Title: Whole-cell proteome of human cells after METTL3 or EXOC7 knockdown

Cultured human cells were given a scrambled control shRNA or shRNAs against METTL3 or EXOC7, with two different shRNAs per gene pooled in each knockdown group. METTL3 is the catalytic subunit of the mRNA N6-methyladenosine writer, which it forms with METTL14. EXOC7 is a subunit of the exocyst complex that tethers secretory vesicles to the plasma membrane.

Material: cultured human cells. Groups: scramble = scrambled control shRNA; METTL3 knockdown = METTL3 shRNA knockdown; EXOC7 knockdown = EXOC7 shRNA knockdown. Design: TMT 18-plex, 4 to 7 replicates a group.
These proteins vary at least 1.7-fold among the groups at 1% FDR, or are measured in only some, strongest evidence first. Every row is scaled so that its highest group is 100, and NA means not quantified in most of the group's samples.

• METTL14 (N(6)-adenosine-methyltransferase non-catalytic subunit METTL14) [scramble = 100, METTL3 knockdown = 13, EXOC7 knockdown = 62]
• METTL3 (N(6)-adenosine-methyltransferase catalytic subunit METTL3) [scramble = 100, METTL3 knockdown = 38, EXOC7 knockdown = 72]
• SFXN2 (Sideroflexin-2) [scramble = 23, METTL3 knockdown = 82, EXOC7 knockdown = 100]
• SAT2 (Thialysine N-epsilon-acetyltransferase) [scramble = 30, METTL3 knockdown = 100, EXOC7 knockdown = 60]
• CCNYL1 (Cyclin-Y-like protein 1) [scramble = 34, METTL3 knockdown = 100, EXOC7 knockdown = 84]
• RCSD1 (CapZ-interacting protein) [scramble = 25, METTL3 knockdown = 100, EXOC7 knockdown = 30]
• TULP3 (Tubby-related protein 3) [scramble = 34, METTL3 knockdown = 100, EXOC7 knockdown = 80]
• BBC3 (Bcl-2-binding component 3, isoforms 1/2) [scramble = 38, METTL3 knockdown = 71, EXOC7 knockdown = 100]
• NPEPPS (Puromycin-sensitive aminopeptidase) [scramble = 41, METTL3 knockdown = 100, EXOC7 knockdown = 77]
• TRIM16 (Tripartite motif-containing protein 16) [scramble = 52, METTL3 knockdown = 100, EXOC7 knockdown = 68]
• SLC9A6 (Sodium/hydrogen exchanger 6) [scramble = 51, METTL3 knockdown = 87, EXOC7 knockdown = 100]
• CXADR (Coxsackievirus and adenovirus receptor) [scramble = 42, METTL3 knockdown = 46, EXOC7 knockdown = 100]
• TIMM10B (Mitochondrial import inner membrane translocase subunit Tim10 B) [scramble = 29, METTL3 knockdown = 51, EXOC7 knockdown = 100]
• MGAT4B (Alpha-1,3-mannosyl-glycoprotein 4-beta-N-acetylglucosaminyltransferase B) [scramble = 39, METTL3 knockdown = 90, EXOC7 knockdown = 100]
• RABL6 (Rab-like protein 6) [scramble = 45, METTL3 knockdown = 100, EXOC7 knockdown = 90]
• PLCD1 (1-phosphatidylinositol 4,5-bisphosphate phosphodiesterase delta-1) [scramble = 100, METTL3 knockdown = 45, EXOC7 knockdown = 41]
• PCBD1 (Pterin-4-alpha-carbinolamine dehydratase) [scramble = 100, METTL3 knockdown = 46, EXOC7 knockdown = 72]
• CHRAC1 (Chromatin accessibility complex protein 1) [scramble = 50, METTL3 knockdown = 93, EXOC7 knockdown = 100]
• SFXN3 (Sideroflexin-3) [scramble = 45, METTL3 knockdown = 100, EXOC7 knockdown = 98]
• MRS2 (Magnesium transporter MRS2 homolog, mitochondrial) [scramble = 40, METTL3 knockdown = 100, EXOC7 knockdown = 56]
• GXYLT1 (Glucoside xylosyltransferase 1) [scramble = 75, METTL3 knockdown = 54, EXOC7 knockdown = 100]
• SFXN1 (Sideroflexin-1) [scramble = 48, METTL3 knockdown = 100, EXOC7 knockdown = 82]
• ARHGAP22 (Rho GTPase-activating protein 22) [scramble = 100, METTL3 knockdown = 48, EXOC7 knockdown = 47]
• CMTM3 (CKLF-like MARVEL transmembrane domain-containing protein 3) [scramble = 40, METTL3 knockdown = 54, EXOC7 knockdown = 100]
• SCML2 (Sex comb on midleg-like protein 2) [scramble = 87, METTL3 knockdown = 47, EXOC7 knockdown = 100]
• SLC7A11 (Cystine/glutamate transporter) [scramble = 91, METTL3 knockdown = 49, EXOC7 knockdown = 100]
• MCL1 (Induced myeloid leukemia cell differentiation protein Mcl-1) [scramble = 73, METTL3 knockdown = 53, EXOC7 knockdown = 100]
• CHN1 (N-chimaerin) [scramble = 48, METTL3 knockdown = 100, EXOC7 knockdown = 70]
• IQCB1 (IQ calmodulin-binding motif-containing protein 1) [scramble = 100, METTL3 knockdown = 95, EXOC7 knockdown = 41]
• EXOC7 (Exocyst complex component 7) [scramble = 95, METTL3 knockdown = 100, EXOC7 knockdown = 54]
• ARHGAP29 (Rho GTPase-activating protein 29) [scramble = 100, METTL3 knockdown = 73, EXOC7 knockdown = 57]
• LXN (Latexin) [scramble = 49, METTL3 knockdown = 100, EXOC7 knockdown = 48]
• DOLK (Dolichol kinase) [scramble = 50, METTL3 knockdown = 99, EXOC7 knockdown = 100]
• RILPL1 (RILP-like protein 1) [scramble = 100, METTL3 knockdown = 55, EXOC7 knockdown = 48]
• SCFD1 (Sec1 family domain-containing protein 1) [scramble = 57, METTL3 knockdown = 100, EXOC7 knockdown = 99]
• ACADVL (Very long-chain specific acyl-CoA dehydrogenase, mitochondrial) [scramble = 100, METTL3 knockdown = 47, EXOC7 knockdown = 63]
• CLCN6 (H(+)/Cl(-) exchange transporter 6) [scramble = 56, METTL3 knockdown = 42, EXOC7 knockdown = 100]
• AMIGO2 (Amphoterin-induced protein 2) [scramble = 78, METTL3 knockdown = 49, EXOC7 knockdown = 100]
• KDM3A (Lysine-specific demethylase 3A) [scramble = 51, METTL3 knockdown = 100, EXOC7 knockdown = 77]
• PKN2 (Serine/threonine-protein kinase N2) [scramble = 100, METTL3 knockdown = 46, EXOC7 knockdown = 97]
• AGO2 (Protein argonaute-2) [scramble = 64, METTL3 knockdown = 55, EXOC7 knockdown = 100]
• TTC12 (Tetratricopeptide repeat protein 12) [scramble = 85, METTL3 knockdown = 100, EXOC7 knockdown = 53]
• PIP4K2A (Phosphatidylinositol 5-phosphate 4-kinase type-2 alpha) [scramble = 69, METTL3 knockdown = 100, EXOC7 knockdown = 52]
• SHROOM2 (Protein Shroom2) [scramble = 45, METTL3 knockdown = 100, EXOC7 knockdown = 61]
• EXOC6 (Exocyst complex component 6) [scramble = 100, METTL3 knockdown = 83, EXOC7 knockdown = 57]
• PDE2A (cGMP-dependent 3',5'-cyclic phosphodiesterase) [scramble = 100, METTL3 knockdown = 62, EXOC7 knockdown = 51]
• GGPS1 (Geranylgeranyl pyrophosphate synthase) [scramble = 73, METTL3 knockdown = 100, EXOC7 knockdown = 50]
• TEP1 (Telomerase protein component 1) [scramble = 100, METTL3 knockdown = 50, EXOC7 knockdown = 47]
• TIFA (TRAF-interacting protein with FHA domain-containing protein A) [scramble = 57, METTL3 knockdown = 100, EXOC7 knockdown = 73]
• PPTC7 (Protein phosphatase PTC7 homolog) [scramble = 100, METTL3 knockdown = 51, EXOC7 knockdown = 81]
• GPRASP2 (G-protein coupled receptor-associated sorting protein 2) [scramble = 100, METTL3 knockdown = 54, EXOC7 knockdown = 48]
• CSPG4 (Chondroitin sulfate proteoglycan 4) [scramble = 100, METTL3 knockdown = 74, EXOC7 knockdown = 47]
• ATXN1 (Ataxin-1) [scramble = 53, METTL3 knockdown = 94, EXOC7 knockdown = 100]
• TOR4A (Torsin-4A) [scramble = 93, METTL3 knockdown = 57, EXOC7 knockdown = 100]
• NXN (Nucleoredoxin) [scramble = 76, METTL3 knockdown = 100, EXOC7 knockdown = 56]
• MBP (Myelin basic protein) [scramble = 50, METTL3 knockdown = 84, EXOC7 knockdown = 100]
• PIP4K2B (Phosphatidylinositol 5-phosphate 4-kinase type-2 beta) [scramble = 75, METTL3 knockdown = 100, EXOC7 knockdown = 49]
• CBR4 (3-oxoacyl-[acyl-carrier-protein] reductase) [scramble = 100, METTL3 knockdown = 51, EXOC7 knockdown = 52]
• KLHL4 (Kelch-like protein 4) [scramble = 55, METTL3 knockdown = 100, EXOC7 knockdown = 68]
• MBLAC2 (Acyl-coenzyme A thioesterase MBLAC2) [scramble = 100, METTL3 knockdown = 64, EXOC7 knockdown = 54]
• SYNJ2BP (Synaptojanin-2-binding protein) [scramble = 55, METTL3 knockdown = 90, EXOC7 knockdown = 100]
• ACBD5 (Acyl-CoA-binding domain-containing protein 5) [scramble = 52, METTL3 knockdown = 100, EXOC7 knockdown = 86]
• PTTG1 (Securin) [scramble = 50, METTL3 knockdown = 100, EXOC7 knockdown = 73]
• CCDC90B (Coiled-coil domain-containing protein 90B, mitochondrial) [scramble = 54, METTL3 knockdown = 100, EXOC7 knockdown = 94]
• ENGASE (Cytosolic endo-beta-N-acetylglucosaminidase) [scramble = 84, METTL3 knockdown = 58, EXOC7 knockdown = 100]
• PHACTR4 (Phosphatase and actin regulator 4) [scramble = 57, METTL3 knockdown = 100, EXOC7 knockdown = 89]
• SLC25A10 (Mitochondrial dicarboxylate carrier) [scramble = 52, METTL3 knockdown = 100, EXOC7 knockdown = 78]
• LRRC42 (Leucine-rich repeat-containing protein 42) [scramble = 55, METTL3 knockdown = 100, EXOC7 knockdown = 71]
• BIN1 (Myc box-dependent-interacting protein 1) [scramble = 55, METTL3 knockdown = 100, EXOC7 knockdown = 76]
• CDKN1B (Cyclin-dependent kinase inhibitor 1B) [scramble = 56, METTL3 knockdown = 100, EXOC7 knockdown = 83]
• RBKS (Ribokinase) [scramble = 57, METTL3 knockdown = 100, EXOC7 knockdown = 64]
• LMCD1 (LIM and cysteine-rich domains protein 1) [scramble = 57, METTL3 knockdown = 100, EXOC7 knockdown = 67]
• RASSF8 (Ras association domain-containing protein 8) [scramble = 100, METTL3 knockdown = 57, EXOC7 knockdown = 77]

METTL3 and its partner METTL14 are highest in control cells and lowest after METTL3 knockdown, while EXOC7 is lowest after EXOC7 knockdown. Both knockdowns have more of the mitochondrial sideroflexins SFXN1, SFXN2 and SFXN3 than the controls. METTL3 is also somewhat lower after EXOC7 knockdown.